# Myxococcus xanthus whole-cell proteome in wild type, ΔddiA and ΔlexA strains and under mitomycin C [1-247 of 743]

Exponentially growing suspension cultures of Myxococcus xanthus DK1622 in CTT broth were profiled by label-free whole-cell proteomics. The groups are untreated wild type, untreated ddiA and lexA deletion mutants, and wild type and ΔddiA cells exposed for 5 h to a sublethal dose of mitomycin C (0.4 µg/ml), a DNA crosslinking agent. LexA is the repressor of the SOS DNA damage response, so its loss derepresses SOS genes. DdiA is an XRE-family transcriptional regulator induced by DNA damage that contributes to a LexA-independent part of this response.

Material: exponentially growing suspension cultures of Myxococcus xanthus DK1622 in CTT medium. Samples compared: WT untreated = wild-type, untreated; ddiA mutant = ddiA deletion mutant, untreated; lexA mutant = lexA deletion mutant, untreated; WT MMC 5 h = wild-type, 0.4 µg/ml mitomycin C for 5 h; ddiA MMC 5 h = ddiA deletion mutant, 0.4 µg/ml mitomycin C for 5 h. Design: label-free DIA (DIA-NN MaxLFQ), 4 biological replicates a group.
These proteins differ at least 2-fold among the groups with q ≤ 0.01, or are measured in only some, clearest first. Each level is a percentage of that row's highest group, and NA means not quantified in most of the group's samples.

| symbol | protein name | WT untreated | ddiA mutant | lexA mutant | WT MMC 5 h | ddiA MMC 5 h |
| --- | --- | --- | --- | --- | --- | --- |
| MXAN_0386 | Glyoxalase family protein | 1 | <1 | <1 | 100 | 96 |
| MXAN_2297 | Kinetoplast-associated protein | <1 | 13 | 9 | 11 | 100 |
| MXAN_0268 | Uncharacterized protein | 1 | 1 | 31 | 81 | 100 |
| MXAN_6262 | CENP-V/GFA domain-containing protein | <1 | <1 | <1 | 77 | 100 |
| MXAN_7371 | Putative serine/threonine protein kinase | 27 | 3 | 100 | 25 | 3 |
| MXAN_1092 | Heat shock protein, HSP20 family | 13 | 7 | 100 | 6 | 2 |
| MXAN_4479 | Putative serine/threonine protein kinase | 36 | 2 | 100 | 41 | 3 |
| MXAN_4991 | Hydrolase, alpha/beta fold family | 2 | 2 | 2 | 58 | 100 |
| MXAN_1359 | Uncharacterized protein | 11 | 11 | 100 | 28 | 32 |
| MXAN_6985 | ABC transporter substrate-binding protein | 4 | 3 | 89 | 51 | 100 |
| MXAN_7297 | STAS/SEC14 domain-containing protein | 44 | 100 | 6 | 23 | 50 |
| recA | Protein RecA | 7 | 13 | 100 | 45 | 99 |
| MXAN_7370 | Serine/threonine protein kinase | 22 | 2 | 100 | 18 | 3 |
| MXAN_0228 | DNA-binding protein | 77 | 100 | 5 | 61 | 77 |
| MXAN_1511 | Zinc-finger domain-containing protein | 96 | 100 | 4 | 88 | 94 |
| MXAN_4294 | Arsenical pump-driving ATPase | 90 | 100 | 7 | 87 | 81 |
| MXAN_6704 | Acetyltransferase, GNAT family | 98 | 100 | 9 | 93 | 87 |
| MXAN_7027 | Histidine kinase | 71 | 100 | 8 | 47 | 67 |
| recN | DNA repair protein RecN | 4 | 4 | 41 | 74 | 100 |
| MXAN_4369 | Methyltransferase type 11 domain-containing protein | 36 | 9 | 100 | 42 | 14 |
| MXAN_1360 | Uncharacterized protein | 11 | 11 | 100 | 31 | 36 |
| MXAN_4481 | DNA-binding protein | 50 | 3 | 100 | 52 | NA |
| MXAN_4291 | Carrier domain-containing protein | 84 | 100 | 8 | 80 | 89 |
| MXAN_7375 | Uncharacterized protein | 8 | 7 | 15 | 85 | 100 |
| MXAN_0423 | SPFH domain/band 7 family domain protein | 15 | 4 | 100 | 30 | 19 |
| MXAN_5455 | TP-1001-like C-terminal domain-containing protein | 16 | 7 | 100 | 24 | 8 |
| MXAN_3461 | Oxidoreductase, short chain dehydrogenase/reductase family | 7 | 7 | 7 | 75 | 100 |
| MXAN_3620 | Polyketide synthase type I | 91 | 100 | 11 | 71 | 76 |
| MXAN_4844 | Putative lipoprotein | 4 | 15 | 15 | 38 | 100 |
| MXAN_3462 | Polyketide synthase type I | 8 | 8 | 9 | 70 | 100 |
| MXAN_4290 | Putative thioesterase | 84 | 88 | 9 | 100 | 100 |
| MXAN_0317 | Fatty acid desaturase family protein | 100 | 64 | 10 | 81 | 54 |
| MXAN_3621 | Polyketide synthase type I | 100 | 94 | 11 | 86 | 79 |
| MXAN_4299 | Non-ribosomal peptide synthase/polyketide synthase | 73 | 86 | 10 | 100 | 89 |
| MXAN_3463 | Fatty acid desaturase | 6 | 6 | NA | 77 | 100 |
| MXAN_0133 | SGNH/GDSL hydrolase family protein | 84 | 100 | 6 | 54 | 55 |
| MXAN_4297 | Polyketide synthase | 76 | 100 | 9 | 86 | 78 |
| MXAN_1380 | Conserved domain protein | 63 | 100 | 5 | 41 | 60 |
| MXAN_4300 | Polyketide synthase type I | 67 | 70 | 10 | 100 | 78 |
| MXAN_4374 | DUF2381 family protein | 33 | 6 | 100 | 36 | 9 |
| MXAN_4371 | Serine/threonine kinase family protein | 48 | 8 | 100 | 35 | 13 |
| MXAN_6270 | Invertase recombinase-like protein | 32 | 16 | 100 | 45 | 32 |
| MXAN_2784 | Uncharacterized protein | NA | 7 | 7 | 9 | 100 |
| MXAN_0793 | Putative lipoprotein | 7 | 6 | 8 | 85 | 100 |
| MXAN_4293 | Uncharacterized protein | 69 | 100 | 12 | 66 | 84 |
| MXAN_4289 | Uncharacterized protein | 72 | 80 | 11 | 84 | 100 |
| MXAN_7505 | Putative restriction endonuclease domain-containing protein | 14 | 10 | 9 | 91 | 100 |
| MXAN_4298 | Polyketide synthase type I | 79 | 88 | 11 | 100 | 78 |
| MXAN_3949 | Acyl carrier protein | 100 | 75 | 7 | 90 | 70 |
| MXAN_4305 | Amino acid adenyltransferase | 78 | 91 | 13 | 100 | 88 |
| MXAN_4303 | Type I phosphodiesterase/nucleotide pyrophosphatase family protein | 73 | 94 | 15 | 86 | 100 |
| MXAN_1899 | tRNA nuclease CdiA C-terminal domain-containing protein | 21 | 18 | 12 | 70 | 100 |
| MXAN_4815 | Ribosome hibernation promoting factor | 26 | 41 | 11 | 47 | 100 |
| MXAN_0587 | Trypsin domain protein | 45 | 40 | 6 | 100 | 81 |
| MXAN_4370 | NAD dependent epimerase/dehydratase family protein | 30 | 15 | 100 | 29 | 14 |
| MXAN_1231 | Putative lipoprotein | 8 | 14 | 31 | 72 | 100 |
| priA | Primosomal protein N' | 20 | 27 | 20 | 52 | 100 |
| MXAN_0875 | Uncharacterized protein | 10 | 16 | 66 | 30 | 100 |
| MXAN_4292 | Polyketide synthase | 82 | 100 | 11 | 83 | 81 |
| MXAN_6266 | Putative 2',3'-cyclic-nucleotide 2'-phosphodiesterase | 13 | 10 | 35 | 70 | 100 |
| MXAN_4304 | Acyl-CoA dehydrogenase | 70 | 84 | 14 | 100 | 93 |
| MXAN_3708 | Putative restriction endonuclease domain-containing protein | 11 | 8 | 37 | 42 | 100 |
| MXAN_1651 | Uncharacterized protein | 8 | 5 | 57 | 64 | 100 |
| MXAN_4483 | DUF2381 family protein | 55 | 15 | 100 | 47 | 18 |
| MXAN_1561 | Putative lipoprotein | 100 | 74 | 13 | 82 | 60 |
| MXAN_5156 | Pesticin C-terminal domain-containing protein | 80 | 100 | 19 | 66 | 68 |
| MXAN_4480 | DNA-binding protein | 58 | 26 | 100 | 52 | 23 |
| MXAN_6360 | IPT/TIG domain-containing protein | 100 | 72 | 9 | 79 | 55 |
| popC | Subtilisin-like protease PopC | 77 | 97 | 15 | 79 | 100 |
| MXAN_5657 | Tetratricopeptide repeat protein | 42 | 100 | 10 | 25 | 54 |
| MXAN_2517 | ParB-like N-terminal domain-containing protein | 16 | 24 | 31 | 41 | 100 |
| MXAN_2296 | O-methyltransferase family protein | 63 | 82 | 24 | 64 | 100 |
| MXAN_4296 | Non-ribosomal peptide synthetase | 80 | 100 | 16 | 95 | 80 |
| sbcD | Nuclease SbcCD, D subunit | 21 | 17 | 28 | 66 | 100 |
| MXAN_1675 | Phospholipid/glycerol acyltransferase domain-containing protein | 37 | 100 | 46 | 15 | 27 |
| ccmE | Cytochrome c-type biogenesis protein CcmE | 100 | 75 | 15 | 73 | 49 |
| MXAN_6542 | SPFH/band 7 domain protein | 39 | 12 | 100 | 60 | 22 |
| MXAN_3191 | DAGKc domain-containing protein | 72 | 100 | 18 | 35 | 40 |
| MXAN_0805 | Peptidase, M10A/M12A subfamilies | 18 | 13 | 14 | 79 | 100 |
| MXAN_7467 | DNA-binding protein | 32 | 16 | 100 | 30 | 15 |
| MXAN_2215 | Putative lipoprotein | 91 | 100 | 4 | 82 | 86 |
| MXAN_7222 | Kelch domain protein | 15 | 11 | 16 | 100 | 78 |
| MXAN_6984 | Acetyltransferase, GNAT family | 24 | 22 | 35 | 76 | 100 |
| MXAN_4373 | Serine/threonine protein kinase | 62 | 31 | 100 | 49 | 22 |
| fusA3 | Elongation factor G 3 | 24 | 14 | 100 | 27 | 42 |
| MXAN_3166 | Uncharacterized protein | 12 | NA | 93 | 37 | 100 |
| MXAN_0359 | Type 4 pilus biogenesis operon protein | 100 | 67 | 19 | 89 | 76 |
| MXAN_4602 | Uncharacterized protein | 78 | 100 | 12 | 55 | 53 |
| MXAN_5973 | Uncharacterized protein | 37 | 100 | 16 | 9 | 34 |
| MXAN_4020 | Sigma-54 dependent transcriptional regulator, Fis family | 92 | 100 | 28 | 76 | 92 |
| MXAN_4101 | Uncharacterized protein | 21 | 100 | 8 | 10 | 36 |
| MXAN_4859 | MORN variant repeat protein | 100 | 90 | 15 | 89 | 93 |
| MXAN_0330 | Uncharacterized protein | 32 | 8 | 27 | 81 | 100 |
| MXAN_5172 | Radical SAM domain protein | 100 | 86 | 8 | 65 | 55 |
| MXAN_2812 | Uncharacterized protein | 27 | 100 | 9 | 16 | 39 |
| MXAN_6000 | Iron compound ABC transporter, periplasmic iron compound-binding protein | 46 | 27 | 100 | 43 | 19 |
| MXAN_1290 | Phosphotransferase | 91 | 72 | 15 | 100 | 84 |
| MXAN_7367 | Uncharacterized protein | 100 | 86 | 13 | 75 | 62 |
| MXAN_2290 | Putative lipoprotein | 73 | 88 | 20 | 74 | 100 |
| MXAN_3434 | Fungal lipase-type domain-containing protein | 66 | 65 | 20 | 79 | 100 |
| MXAN_0888 | Ser/Thr protein phosphatase family protein | 90 | 100 | 16 | 56 | 50 |
| MXAN_0633 | DNA-binding protein | 14 | NA | 26 | 100 | NA |
| MXAN_0093 | MIP18 family-like domain-containing protein | 98 | 100 | 18 | 46 | 45 |
| MXAN_4543 | YceI-like family protein | 36 | 23 | 100 | 43 | 26 |
| MXAN_0115 | Peptidase C39 domain-containing protein | 52 | 100 | 14 | 26 | 42 |
| MXAN_6698 | Uncharacterized protein | 78 | 100 | 24 | 81 | 99 |
| MXAN_2200 | Putative lipoprotein | 25 | 24 | 25 | 77 | 100 |
| sbcC | Nuclease SbcCD, C subunit | 24 | 25 | 33 | 68 | 100 |
| MXAN_1676 | Oxidase, FAD binding | 29 | 100 | 55 | 18 | 72 |
| MXAN_2777 | TonB domain protein | NA | 6 | NA | 6 | 100 |
| MXAN_0934 | Protease DO family protein | 100 | 85 | 26 | 69 | 41 |
| MXAN_4594 | Acetyltransferase, GNAT family | 80 | 100 | 19 | 70 | 85 |
| MXAN_4597 | Putative methyltransferase | 99 | 100 | 21 | 71 | 60 |
| MXAN_4372 | DNA-binding protein | 35 | 11 | 100 | 38 | NA |
| MXAN_4154 | Conserved domain protein | 100 | 94 | 17 | 87 | 71 |
| lexA | LexA repressor | 72 | 100 | NA | 20 | 31 |
| MXAN_5562 | Cytochrome c peroxidase | 100 | 75 | 22 | 78 | 52 |
| MXAN_3580 | Phosphoesterase | 8 | 16 | 40 | 99 | 100 |
| MXAN_6361 | STAS/SEC14 domain-containing protein | 81 | 100 | 21 | 61 | 65 |
| MXAN_6493 | PBS lyase | 100 | 98 | 19 | 69 | 57 |
| MXAN_0871 | Putative serine/threonine protein kinase | 87 | 96 | 27 | 77 | 100 |
| carF | Carotenoid synthesis regulator CarF | 100 | 77 | 23 | 86 | 65 |
| MXAN_1898 | Uncharacterized protein | 20 | 20 | 25 | 72 | 100 |
| MXAN_1486 | HNH endonuclease domain protein | 11 | NA | 100 | 14 | 12 |
| MXAN_7268 | DUF2381 family protein | 16 | 33 | 91 | 51 | 100 |
| MXAN_6451 | Uncharacterized protein | 76 | 91 | 13 | 80 | 100 |
| MXAN_3729 | PQQ enzyme repeat domain protein | 35 | 20 | 100 | 58 | 46 |
| MXAN_1621 | Putative membrane protein | 38 | 16 | 100 | 50 | 41 |
| mmsA | Methylmalonate-semialdehyde dehydrogenase | 68 | 77 | 20 | 84 | 100 |
| MXAN_4077 | Polyketide synthase type I | 32 | 31 | 26 | 86 | 100 |
| MXAN_4482 | Putative serine/threonine protein kinase | 70 | 45 | 100 | 51 | 24 |
| MXAN_0997 | Putative ATP_dependent helicase Lhr | 26 | 25 | 56 | 76 | 100 |
| MXAN_4302 | FAD-binding domain protein | 74 | 95 | 18 | 88 | 100 |
| MXAN_4184 | Lipoprotein | 75 | 100 | 18 | 58 | 47 |
| cspE | Cold-shock protein CspE | 56 | 100 | 22 | 37 | 34 |
| MXAN_3928 | Radical SAM domain protein | 32 | 18 | 25 | 100 | 61 |
| MXAN_0360 | Type 4 pilus biogenesis operon protein | 100 | 75 | 29 | 97 | 96 |
| MXAN_4043 | Putative sensor histidine kinase | 75 | 89 | 20 | 100 | 82 |
| dinB | DNA polymerase IV | 28 | 31 | 37 | 68 | 100 |
| MXAN_2690 | TldD/PmbA family protein | 100 | 51 | 98 | 92 | 30 |
| MXAN_6670 | Uncharacterized protein | 100 | 88 | 14 | 56 | 58 |
| MXAN_0362 | Putative pilus biogenesis operon protein | 92 | 73 | 35 | 100 | 90 |
| MXAN_3125 | Winged helix DNA-binding domain-containing protein | 89 | 100 | 23 | 76 | 81 |
| MXAN_3833 | ATP-dependent helicase, DEAD/DEAH box family | 30 | 35 | 100 | 44 | 50 |
| MXAN_3569 | O-methyltransferase | 52 | 34 | 100 | 48 | 35 |
| MXAN_5740 | Glycosyl transferase, group 2 | 100 | 85 | 22 | 56 | 45 |
| aceA | Isocitrate lyase | 96 | 81 | 22 | 100 | 82 |
| MXAN_6302 | Uncharacterized protein | 48 | 100 | 47 | 21 | 35 |
| MXAN_3290 | Sensor histidine kinase/response regulator | 67 | 95 | 21 | 73 | 100 |
| MXAN_3690 | Putative lipoprotein | 78 | 100 | 26 | 79 | 87 |
| MXAN_2851 | P/Homo B domain-containing protein | 36 | 29 | 100 | 77 | 33 |
| MXAN_3779 | Non-ribosomal peptide synthetase/polyketide synthase | 86 | 91 | 30 | 91 | 100 |
| MXAN_6889 | Transcriptional regulator, LuxR family | 73 | 100 | 36 | 65 | 92 |
| mrpC | Transcriptional regulator MrpC | 58 | 54 | 10 | 61 | 100 |
| MXAN_4402 | Non-ribosomal peptide synthetase | 66 | 100 | 24 | 44 | 54 |
| MXAN_4598 | Non-ribosomal peptide synthase | 97 | 100 | 24 | 84 | 81 |
| MXAN_0508 | Ubiquinone biosynthesis protein | 100 | 65 | 18 | 75 | 45 |
| MXAN_3533 | FAD-binding monooxygenase, PheA/TfdB family | 100 | 93 | 26 | 91 | 80 |
| MXAN_2678 | Peptidase M10 metallopeptidase domain-containing protein | 94 | 100 | 18 | 84 | 89 |
| MXAN_1674 | NAD dependent epimerase/dehydratase family protein | 29 | 100 | 25 | 10 | 31 |
| MXAN_5175 | Uncharacterized protein | 94 | 100 | 35 | 80 | 93 |
| agmI | Adventurous gliding motility protein AgmI | 100 | 82 | 56 | 50 | 30 |
| MXAN_6392 | Putative acyl carrier protein | 35 | 16 | 53 | 100 | 91 |
| MXAN_3118 | MbtH-like domain protein | 75 | 100 | 25 | 64 | 65 |
| MXAN_3079 | Phasin family protein | 29 | 44 | 26 | 71 | 100 |
| MXAN_4109 | DUF1552 domain-containing protein | 70 | 100 | 24 | 50 | 67 |
| MXAN_5173 | HEXXH motif domain-containing protein | 100 | 83 | 23 | 80 | 66 |
| MXAN_4984 | Putative lipoprotein | 51 | 35 | 100 | 57 | 41 |
| MXAN_5509 | Conserved domain protein | 27 | 33 | 100 | 44 | 72 |
| MXAN_2837 | Putative lipoprotein | 15 | 12 | 100 | 35 | 44 |
| MXAN_2871 | Transcriptional regulator, TetR family | 89 | 100 | 20 | 69 | 85 |
| MXAN_5453 | MYXO-CTERM domain-containing protein | 36 | 26 | 100 | 39 | 23 |
| MXAN_7067 | Putative NADH dehydrogenase/NAD(P)H nitroreductase MXAN_7067 | 23 | 45 | 100 | 21 | 44 |
| MXAN_1460 | FtsK/SpoIIIE family protein | 100 | 91 | 37 | 48 | 28 |
| MXAN_0637 | Peptidase, M48 family | 36 | 22 | 100 | 35 | 26 |
| MXAN_4432 | Putative response regulator/sensor histidine kinase | 68 | 100 | 26 | 67 | 77 |
| cheA | Histidine kinase | 94 | 55 | 100 | 94 | 25 |
| MXAN_0123 | Uracil phosphoribosyltransferase | 66 | 75 | 27 | 86 | 100 |
| MXAN_7089 | Putative lipoprotein | 92 | 100 | 36 | 83 | 79 |
| MXAN_4528 | Polyketide synthase | 96 | 100 | 33 | 85 | 81 |
| MXAN_6916 | ADP-ribosylglycohydrolase family protein | 47 | 67 | 27 | 68 | 100 |
| MXAN_2604 | PilZ domain-containing protein | 56 | 57 | 30 | 64 | 100 |
| MXAN_4076 | DUF2378 family protein | 74 | 100 | 28 | 78 | 93 |
| MXAN_5845 | Periplasmic heavy metal sensor | 83 | 100 | 28 | 81 | 85 |
| MXAN_0201 | Hydrolase, alpha/beta fold family | 36 | 21 | 95 | 75 | 100 |
| MXAN_2201 | Alpha/beta hydrolase domain protein | 33 | 33 | 45 | 67 | 100 |
| MXAN_7048 | DUF1444 domain-containing protein | 54 | 39 | 100 | 57 | 42 |
| pfkA | 6-phosphofructokinase I | 45 | 42 | 100 | 45 | 47 |
| MXAN_0935 | Response regulator | 100 | 99 | 35 | 54 | 34 |
| MXAN_4526 | Polyketide synthase type I | 89 | 100 | 32 | 76 | 79 |
| MXAN_5367 | Glycosyl transferase, group 2 family protein | 93 | 96 | 39 | 81 | 100 |
| MXAN_4078 | Non-ribosomal peptide synthetase | 44 | 47 | 33 | 86 | 100 |
| MXAN_3783 | Transferase hexapeptide repeat family protein | 99 | 90 | 60 | 100 | 33 |
| MXAN_0289 | Putative membrane protein | 100 | 81 | 37 | 94 | 63 |
| MXAN_5376 | Glycosyl hydrolase, family 13 | 93 | 92 | 12 | 100 | 78 |
| MXAN_0122 | Putative GTP cyclohydrolase II | 64 | 100 | 23 | 72 | 97 |
| MXAN_4796 | Fibronectin type III domain protein | 88 | 100 | 39 | 87 | 97 |
| MXAN_1397 | PBS lyase HEAT-like repeat protein | 90 | 70 | 33 | 100 | 70 |
| MXAN_4301 | Polyketide synthase type I | 67 | 82 | 24 | 100 | 83 |
| MXAN_3618 | Non-ribosomal peptide synthetase | 94 | 100 | 24 | 71 | 72 |
| MXAN_3780 | Patatin-like phospholipase family protein | 100 | 85 | 39 | 97 | 85 |
| MXAN_6306 | Fatty acid desaturase family protein | 100 | 67 | 31 | 92 | 71 |
| MXAN_7219 | SbsA Ig-like domain-containing protein | NA | NA | 22 | 25 | 100 |
| lpxC | UDP-3-O-acyl-N-acetylglucosamine deacetylase | 97 | 100 | 24 | 51 | 45 |
| MXAN_2739 | Polymerase/histidinol phosphatase N-terminal domain-containing protein | 100 | 62 | 27 | 84 | 50 |
| MXAN_1455 | DUF4920 domain-containing protein | 93 | 100 | 36 | 100 | 59 |
| MXAN_0946 | JmjC domain protein | 48 | 40 | 100 | 45 | 37 |
| MXAN_5613 | Putative anti-sigma factor antagonist | 80 | 100 | 20 | 61 | 54 |
| MXAN_2597 | SprT-like domain-containing protein | 21 | 26 | 18 | 53 | 100 |
| MXAN_4595 | Non-ribosomal peptide synthase | 98 | 100 | 41 | 89 | 94 |
| MXAN_4976 | Outer membrane protein beta-barrel domain-containing protein | 45 | 37 | 100 | 59 | 59 |
| MXAN_3727 | PqqD family protein | 49 | 34 | 100 | 65 | 56 |
| MXAN_5033 | Uncharacterized protein | 20 | 20 | NA | 41 | 100 |
| MXAN_0506 | Monooxygenase, flavin-contaning | 31 | 42 | 100 | 27 | 36 |
| MXAN_1146 | TadE-like domain-containing protein | 83 | 92 | 10 | 100 | 87 |
| MXAN_4182 | Lipoprotein | 88 | 100 | 31 | 62 | 44 |
| MXAN_2431 | Uncharacterized protein | 47 | 57 | 30 | 71 | 100 |
| asgD | Response regulator/sensor histidine kinase AsgD | 99 | 100 | 23 | 78 | 64 |
| MXAN_0095 | Sensory box histidine kinase/response regulator | 90 | 100 | 39 | 72 | 86 |
| MXAN_3187 | Deacetylase | 46 | 39 | 27 | 91 | 100 |
| MXAN_3134 | GAF domain-containing protein | 41 | 100 | 25 | 29 | 58 |
| MXAN_0714 | Protein-glutamate methylesterase domain protein | 93 | 100 | 22 | 60 | 40 |
| MXAN_5986 | Putative lipoprotein | 25 | NA | 100 | 34 | 77 |
| MXAN_4084 | Cyclic nucleotide-binding domain protein | 87 | 100 | 29 | 73 | 92 |
| MXAN_1238 | 3'-phosphate/5'-hydroxy nucleic acid ligase | 19 | 19 | 50 | 41 | 100 |
| MXAN_4823 | ClpB family protein | NA | NA | 100 | NA | 14 |
| MXAN_4055 | Uncharacterized protein | 85 | 100 | 51 | 43 | 38 |
| MXAN_0290 | Thioredoxin domain-containing protein | 93 | 61 | 35 | 100 | 47 |
| MXAN_5402 | Putative cytochrome c | 72 | 100 | 31 | 89 | 93 |
| MXAN_1743 | Cytochrome P450 family protein | 92 | 100 | 47 | 93 | 100 |
| MXAN_2413 | Uncharacterized protein | 47 | 31 | 61 | 100 | 75 |
| MXAN_1592 | Uncharacterized protein | 69 | 82 | 32 | 64 | 100 |
| MXAN_3000 | Putative lipoprotein | 98 | 100 | 32 | 62 | 34 |
| MXAN_5324 | Uncharacterized protein | 63 | 100 | 24 | 33 | 32 |
| MXAN_1744 | Lipoxygenase family protein | 89 | 100 | 44 | 83 | 92 |
| radA | DNA repair protein radA | 35 | 49 | 65 | 49 | 100 |
| MXAN_0519 | Putative restriction endonuclease domain-containing protein | 44 | 36 | 100 | 53 | 73 |
| katE | Catalase | 70 | 87 | 23 | 100 | 80 |
| MXAN_6547 | TonB-dependent receptor | 100 | 95 | 33 | 77 | 78 |
| MXAN_5266 | Uncharacterized protein | 100 | 76 | 24 | 100 | 74 |
| MXAN_1289 | Phytanoyl-CoA dioxygenase family protein | 97 | 81 | 30 | 100 | 92 |
| MXAN_7212 | Uncharacterized protein | 59 | 37 | 100 | 77 | 45 |
| MXAN_5976 | Putative serine/threonine protein kinase | 45 | 100 | 41 | 35 | 69 |
| hflX | GTPase HflX | 74 | 100 | 29 | 63 | 87 |
| MXAN_6618 | Putative lipoprotein | 100 | 90 | 24 | 98 | 79 |
| MXAN_2903 | Putative lipoprotein | 24 | 26 | 36 | 61 | 100 |
| MXAN_0191 | Fatty acid hydroxylase | 100 | 69 | 38 | 97 | 46 |

RecA is lowest in untreated wild type and highest in the lexA mutant and in mitomycin C-treated ΔddiA cells, and RecN is induced by mitomycin C in both backgrounds. Three serine/threonine kinases (MXAN_7370, MXAN_7371, MXAN_4479) peak in the lexA mutant but sit near the floor in ΔddiA cells, whether treated or not. A set of polyketide synthase, carrier and thioesterase proteins (MXAN_3620, MXAN_4290, MXAN_4291) drops sharply only in the lexA mutant, which may reflect that strain rather than the SOS response itself.